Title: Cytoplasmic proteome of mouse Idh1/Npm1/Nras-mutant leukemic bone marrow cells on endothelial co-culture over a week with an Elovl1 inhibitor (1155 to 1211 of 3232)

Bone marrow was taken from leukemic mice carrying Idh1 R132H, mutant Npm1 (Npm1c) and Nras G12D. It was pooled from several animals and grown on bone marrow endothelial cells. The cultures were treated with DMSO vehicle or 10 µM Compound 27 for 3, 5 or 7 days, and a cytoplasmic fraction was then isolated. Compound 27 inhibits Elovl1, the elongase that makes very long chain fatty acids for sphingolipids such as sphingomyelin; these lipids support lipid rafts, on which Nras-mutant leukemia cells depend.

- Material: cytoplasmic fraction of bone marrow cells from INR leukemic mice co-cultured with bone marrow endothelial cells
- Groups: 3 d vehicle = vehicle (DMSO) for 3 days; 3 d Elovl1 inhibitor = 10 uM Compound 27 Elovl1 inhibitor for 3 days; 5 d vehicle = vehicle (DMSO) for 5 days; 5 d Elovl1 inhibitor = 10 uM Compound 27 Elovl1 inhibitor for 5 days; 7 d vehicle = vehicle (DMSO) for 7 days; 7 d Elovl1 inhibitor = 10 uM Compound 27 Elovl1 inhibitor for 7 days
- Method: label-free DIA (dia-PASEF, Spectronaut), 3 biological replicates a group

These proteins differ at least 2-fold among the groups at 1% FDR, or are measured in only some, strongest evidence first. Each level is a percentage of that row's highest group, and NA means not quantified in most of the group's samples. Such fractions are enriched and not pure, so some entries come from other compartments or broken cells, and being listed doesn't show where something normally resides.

- Ckap2, Cytoskeleton-associated protein 2 [Q3V1H1] [3 d vehicle = 100, 3 d Elovl1 inhibitor = 98, 5 d vehicle = 60, 5 d Elovl1 inhibitor = 42, 7 d vehicle = 17, 7 d Elovl1 inhibitor = 20]
- Hhex, Hematopoietically-expressed homeobox protein Hhex [P43120] [3 d vehicle = 100, 3 d Elovl1 inhibitor = 63, 5 d vehicle = 57, 5 d Elovl1 inhibitor = 48, 7 d vehicle = 36, 7 d Elovl1 inhibitor = 26]
- Senp7, Sentrin-specific protease 7 [Q8BUH8] [3 d vehicle = 95, 3 d Elovl1 inhibitor = 100, 5 d vehicle = 41, 5 d Elovl1 inhibitor = 42, 7 d vehicle = 36, 7 d Elovl1 inhibitor = 27]
- Hnrnpul1, Heterogeneous nuclear ribonucleoprotein U-like protein 1 [Q8VDM6] [3 d vehicle = 100, 3 d Elovl1 inhibitor = 80, 5 d vehicle = 98, 5 d Elovl1 inhibitor = 68, 7 d vehicle = 64, 7 d Elovl1 inhibitor = 37]
- Ptpn2, Tyrosine-protein phosphatase non-receptor type 2 [Q06180] [3 d vehicle = 100, 3 d Elovl1 inhibitor = 86, 5 d vehicle = 87, 5 d Elovl1 inhibitor = 57, 7 d vehicle = 68, 7 d Elovl1 inhibitor = 39]
- Pnp, Purine nucleoside phosphorylase [P23492] [3 d vehicle = 47, 3 d Elovl1 inhibitor = 43, 5 d vehicle = 63, 5 d Elovl1 inhibitor = 79, 7 d vehicle = 96, 7 d Elovl1 inhibitor = 100]
- Pim1, Serine/threonine-protein kinase pim-1 [P06803] [3 d vehicle = 100, 3 d Elovl1 inhibitor = 99, 5 d vehicle = 89, 5 d Elovl1 inhibitor = 84, 7 d vehicle = 73, 7 d Elovl1 inhibitor = 33]
- Enpp1, Ectonucleotide pyrophosphatase/phosphodiesterase family member 1 [P06802] [3 d vehicle = 72, 3 d Elovl1 inhibitor = 53, 5 d vehicle = 100, 5 d Elovl1 inhibitor = 47, 7 d vehicle = 62, 7 d Elovl1 inhibitor = 28]
- Sart1, U4/U6.U5 tri-snRNP-associated protein 1 [Q9Z315] [3 d vehicle = 100, 3 d Elovl1 inhibitor = 85, 5 d vehicle = 70, 5 d Elovl1 inhibitor = 53, 7 d vehicle = 50, 7 d Elovl1 inhibitor = 33]
- Rpf2, Ribosome production factor 2 homolog [Q9JJ80] [3 d vehicle = 100, 3 d Elovl1 inhibitor = 95, 5 d vehicle = 54, 5 d Elovl1 inhibitor = 47, 7 d vehicle = 30, 7 d Elovl1 inhibitor = 35]
- Taf12, Transcription initiation factor TFIID subunit 12 [Q8VE65] [3 d vehicle = 100, 3 d Elovl1 inhibitor = 86, 5 d vehicle = 64, 5 d Elovl1 inhibitor = 47, 7 d vehicle = 44, 7 d Elovl1 inhibitor = 37]
- Rigi, Antiviral innate immune response receptor RIG-I [Q6Q899] [3 d vehicle = 41, 3 d Elovl1 inhibitor = 44, 5 d vehicle = 45, 5 d Elovl1 inhibitor = 81, 7 d vehicle = 66, 7 d Elovl1 inhibitor = 100]
- Ppp1r21, Protein phosphatase 1 regulatory subunit 21 [Q3TDD9] [3 d vehicle = 50, 3 d Elovl1 inhibitor = 43, 5 d vehicle = 69, 5 d Elovl1 inhibitor = 70, 7 d vehicle = 100, 7 d Elovl1 inhibitor = 88]
- Dzip3, E3 ubiquitin-protein ligase DZIP3 [Q7TPV2] [3 d vehicle = 100, 3 d Elovl1 inhibitor = 82, 5 d vehicle = 84, 5 d Elovl1 inhibitor = 56, 7 d vehicle = 54, 7 d Elovl1 inhibitor = 36]
- Ccdc88c, Protein Daple [Q6VGS5] [3 d vehicle = 38, 3 d Elovl1 inhibitor = 74, 5 d vehicle = 72, 5 d Elovl1 inhibitor = 100, 7 d vehicle = 84, 7 d Elovl1 inhibitor = 59]
- Arhgap26, Rho GTPase-activating protein 26 [Q6ZQ82] [3 d vehicle = 41, 3 d Elovl1 inhibitor = 44, 5 d vehicle = 56, 5 d Elovl1 inhibitor = 62, 7 d vehicle = 100, 7 d Elovl1 inhibitor = 67]
- Napsa, Napsin-A [O09043] [3 d vehicle = 36, 3 d Elovl1 inhibitor = 50, 5 d vehicle = 77, 5 d Elovl1 inhibitor = 96, 7 d vehicle = 100, 7 d Elovl1 inhibitor = 95]
- Nelfcd, Negative elongation factor D [Q922L6] [3 d vehicle = 100, 3 d Elovl1 inhibitor = 84, 5 d vehicle = 80, 5 d Elovl1 inhibitor = 48, 7 d vehicle = 65, 7 d Elovl1 inhibitor = 40]
- Tpi1, Triosephosphate isomerase [P17751] [3 d vehicle = 41, 3 d Elovl1 inhibitor = 43, 5 d vehicle = 67, 5 d Elovl1 inhibitor = 67, 7 d vehicle = 92, 7 d Elovl1 inhibitor = 100]
- Cd74, H-2 class II histocompatibility antigen gamma chain [P04441] [3 d vehicle = 22, 3 d Elovl1 inhibitor = 36, 5 d vehicle = NA, 5 d Elovl1 inhibitor = 59, 7 d vehicle = 41, 7 d Elovl1 inhibitor = 100]
- Cdca2, Cell division cycle-associated protein 2 [Q14B71] [3 d vehicle = 100, 3 d Elovl1 inhibitor = 98, 5 d vehicle = 45, 5 d Elovl1 inhibitor = 34, 7 d vehicle = 18, 7 d Elovl1 inhibitor = NA]
- Q8WUR0, Protein C19orf12 homolog [3 d vehicle = 44, 3 d Elovl1 inhibitor = 32, 5 d vehicle = 86, 5 d Elovl1 inhibitor = 62, 7 d vehicle = 100, 7 d Elovl1 inhibitor = 76]
- Trp53i11, Tumor protein p53-inducible protein 11 [Q4QQM4] [3 d vehicle = 23, 3 d Elovl1 inhibitor = 66, 5 d vehicle = 26, 5 d Elovl1 inhibitor = 83, 7 d vehicle = 32, 7 d Elovl1 inhibitor = 100]
- Heatr3, HEAT repeat-containing protein 3 [Q8BQM4] [3 d vehicle = 96, 3 d Elovl1 inhibitor = 100, 5 d vehicle = 67, 5 d Elovl1 inhibitor = 58, 7 d vehicle = 52, 7 d Elovl1 inhibitor = 37]
- Tprg1l, Tumor protein p63-regulated gene 1-like protein [Q9DBS2] [3 d vehicle = 36, 3 d Elovl1 inhibitor = 38, 5 d vehicle = 52, 5 d Elovl1 inhibitor = 68, 7 d vehicle = 100, 7 d Elovl1 inhibitor = 83]
- Ltv1, Protein LTV1 homolog [Q6NSQ7] [3 d vehicle = 95, 3 d Elovl1 inhibitor = 100, 5 d vehicle = 72, 5 d Elovl1 inhibitor = 63, 7 d vehicle = 49, 7 d Elovl1 inhibitor = 34]
- Hexa, Beta-hexosaminidase subunit alpha [P29416] [3 d vehicle = 36, 3 d Elovl1 inhibitor = 61, 5 d vehicle = 68, 5 d Elovl1 inhibitor = 91, 7 d vehicle = 100, 7 d Elovl1 inhibitor = 94]
- Aqr, RNA helicase aquarius [Q8CFQ3] [3 d vehicle = 99, 3 d Elovl1 inhibitor = 100, 5 d vehicle = 76, 5 d Elovl1 inhibitor = 51, 7 d vehicle = 55, 7 d Elovl1 inhibitor = 39]
- Hps4, BLOC-3 complex member HPS4 [Q99KG7] [3 d vehicle = 100, 3 d Elovl1 inhibitor = 93, 5 d vehicle = 88, 5 d Elovl1 inhibitor = 53, 7 d vehicle = 52, 7 d Elovl1 inhibitor = 34]
- Xpo5, Exportin-5 [Q924C1] [3 d vehicle = 100, 3 d Elovl1 inhibitor = 100, 5 d vehicle = 79, 5 d Elovl1 inhibitor = 72, 7 d vehicle = 59, 7 d Elovl1 inhibitor = 42]
- Virma, Protein virilizer homolog [A2AIV2] [3 d vehicle = 100, 3 d Elovl1 inhibitor = 91, 5 d vehicle = 57, 5 d Elovl1 inhibitor = 47, 7 d vehicle = 39, 7 d Elovl1 inhibitor = 33]
- Slc27a1, Long-chain fatty acid transport protein 1 [Q60714] [3 d vehicle = 31, 3 d Elovl1 inhibitor = 39, 5 d vehicle = 29, 5 d Elovl1 inhibitor = 54, 7 d vehicle = 61, 7 d Elovl1 inhibitor = 100]
- Acot1, Acyl-coenzyme A thioesterase 1 [O55137] [3 d vehicle = 46, 3 d Elovl1 inhibitor = 41, 5 d vehicle = 74, 5 d Elovl1 inhibitor = 52, 7 d vehicle = 100, 7 d Elovl1 inhibitor = 56]
- Synpo, Synaptopodin [Q8CC35] [3 d vehicle = 72, 3 d Elovl1 inhibitor = 100, 5 d vehicle = 31, 5 d Elovl1 inhibitor = 64, 7 d vehicle = 30, 7 d Elovl1 inhibitor = 41]
- Trerf1, Transcriptional-regulating factor 1 [Q8BXJ2] [3 d vehicle = 100, 3 d Elovl1 inhibitor = 81, 5 d vehicle = 58, 5 d Elovl1 inhibitor = 35, 7 d vehicle = 32, 7 d Elovl1 inhibitor = 32]
- Psat1, Phosphoserine aminotransferase [Q99K85] [3 d vehicle = 100, 3 d Elovl1 inhibitor = 76, 5 d vehicle = 85, 5 d Elovl1 inhibitor = 54, 7 d vehicle = 62, 7 d Elovl1 inhibitor = 38]
- Gnl3l, Guanine nucleotide-binding protein-like 3-like protein [Q6PGG6] [3 d vehicle = 100, 3 d Elovl1 inhibitor = 91, 5 d vehicle = 60, 5 d Elovl1 inhibitor = 54, 7 d vehicle = 41, 7 d Elovl1 inhibitor = 38]
- Rad17, Cell cycle checkpoint protein RAD17 [Q6NXW6] [3 d vehicle = 100, 3 d Elovl1 inhibitor = 77, 5 d vehicle = 75, 5 d Elovl1 inhibitor = 50, 7 d vehicle = 56, 7 d Elovl1 inhibitor = 37]
- Usp39, Ubiquitin carboxyl-terminal hydrolase 39 [Q3TIX9] [3 d vehicle = 100, 3 d Elovl1 inhibitor = 90, 5 d vehicle = 73, 5 d Elovl1 inhibitor = 45, 7 d vehicle = 64, 7 d Elovl1 inhibitor = 39]
- Ldha, L-lactate dehydrogenase A chain [P06151] [3 d vehicle = 46, 3 d Elovl1 inhibitor = 55, 5 d vehicle = 68, 5 d Elovl1 inhibitor = 84, 7 d vehicle = 100, 7 d Elovl1 inhibitor = 100]
- Ints10, Integrator complex subunit 10 [Q8K2A7] [3 d vehicle = 100, 3 d Elovl1 inhibitor = 93, 5 d vehicle = 92, 5 d Elovl1 inhibitor = 50, 7 d vehicle = 63, 7 d Elovl1 inhibitor = 36]
- Afap1l1, Actin filament-associated protein 1-like 1 [Q8BZI0] [3 d vehicle = 100, 3 d Elovl1 inhibitor = 100, 5 d vehicle = 46, 5 d Elovl1 inhibitor = 37, 7 d vehicle = 32, 7 d Elovl1 inhibitor = 42]
- Hnrnph1, Heterogeneous nuclear ribonucleoprotein H [O35737] [3 d vehicle = 100, 3 d Elovl1 inhibitor = 88, 5 d vehicle = 70, 5 d Elovl1 inhibitor = 76, 7 d vehicle = 46, 7 d Elovl1 inhibitor = 37]
- Txnrd2, Thioredoxin reductase 2, mitochondrial [Q9JLT4] [3 d vehicle = 29, 3 d Elovl1 inhibitor = 50, 5 d vehicle = 62, 5 d Elovl1 inhibitor = 85, 7 d vehicle = 71, 7 d Elovl1 inhibitor = 100]
- Tnfaip8l2, Tumor necrosis factor alpha-induced protein 8-like protein 2 [Q9D8Y7] [3 d vehicle = 41, 3 d Elovl1 inhibitor = 42, 5 d vehicle = 55, 5 d Elovl1 inhibitor = 76, 7 d vehicle = 91, 7 d Elovl1 inhibitor = 100]
- Tep1, Telomerase protein component 1 [P97499] [3 d vehicle = 43, 3 d Elovl1 inhibitor = 44, 5 d vehicle = 58, 5 d Elovl1 inhibitor = 76, 7 d vehicle = 82, 7 d Elovl1 inhibitor = 100]
- Fnbp4, Formin-binding protein 4 [Q6ZQ03] [3 d vehicle = 100, 3 d Elovl1 inhibitor = 92, 5 d vehicle = 80, 5 d Elovl1 inhibitor = 53, 7 d vehicle = 56, 7 d Elovl1 inhibitor = 34]
- Dus1l, tRNA-dihydrouridine(16/17) synthase [NAD(P)(+)]-like [Q8C2P3] [3 d vehicle = 100, 3 d Elovl1 inhibitor = 92, 5 d vehicle = 71, 5 d Elovl1 inhibitor = 61, 7 d vehicle = 56, 7 d Elovl1 inhibitor = 33]
- Cdk6, Cyclin-dependent kinase 6 [Q64261] [3 d vehicle = 100, 3 d Elovl1 inhibitor = 78, 5 d vehicle = 67, 5 d Elovl1 inhibitor = 51, 7 d vehicle = 56, 7 d Elovl1 inhibitor = 41]
- Slc2a3, Solute carrier family 2, facilitated glucose transporter member 3 [P32037] [3 d vehicle = 33, 3 d Elovl1 inhibitor = 34, 5 d vehicle = 77, 5 d Elovl1 inhibitor = 40, 7 d vehicle = 100, 7 d Elovl1 inhibitor = 37]
- Parn, Poly(A)-specific ribonuclease PARN [Q8VDG3] [3 d vehicle = 100, 3 d Elovl1 inhibitor = 71, 5 d vehicle = 78, 5 d Elovl1 inhibitor = 43, 7 d vehicle = 53, 7 d Elovl1 inhibitor = 36]
- Alkbh2, DNA oxidative demethylase ALKBH2 [Q6P6J4] [3 d vehicle = 100, 3 d Elovl1 inhibitor = 65, 5 d vehicle = 82, 5 d Elovl1 inhibitor = 40, 7 d vehicle = 47, 7 d Elovl1 inhibitor = 15]
- Phyhd1, Phytanoyl-CoA dioxygenase domain-containing protein 1 [Q9DB26] [3 d vehicle = 21, 3 d Elovl1 inhibitor = 24, 5 d vehicle = 33, 5 d Elovl1 inhibitor = 66, 7 d vehicle = 77, 7 d Elovl1 inhibitor = 100]
- Arhgap25, Rho GTPase-activating protein 25 [Q8BYW1] [3 d vehicle = 46, 3 d Elovl1 inhibitor = 44, 5 d vehicle = 54, 5 d Elovl1 inhibitor = 79, 7 d vehicle = 74, 7 d Elovl1 inhibitor = 100]
- Paxbp1, PAX3- and PAX7-binding protein 1 [P58501] [3 d vehicle = 100, 3 d Elovl1 inhibitor = 87, 5 d vehicle = 77, 5 d Elovl1 inhibitor = 54, 7 d vehicle = 49, 7 d Elovl1 inhibitor = 37]
- Cpeb4, Cytoplasmic polyadenylation element-binding protein 4 [Q7TN98] [3 d vehicle = 38, 3 d Elovl1 inhibitor = 60, 5 d vehicle = 50, 5 d Elovl1 inhibitor = 97, 7 d vehicle = 71, 7 d Elovl1 inhibitor = 100]
- Stat2, Signal transducer and activator of transcription 2 [Q9WVL2] [3 d vehicle = 41, 3 d Elovl1 inhibitor = 42, 5 d vehicle = 52, 5 d Elovl1 inhibitor = 79, 7 d vehicle = 73, 7 d Elovl1 inhibitor = 100]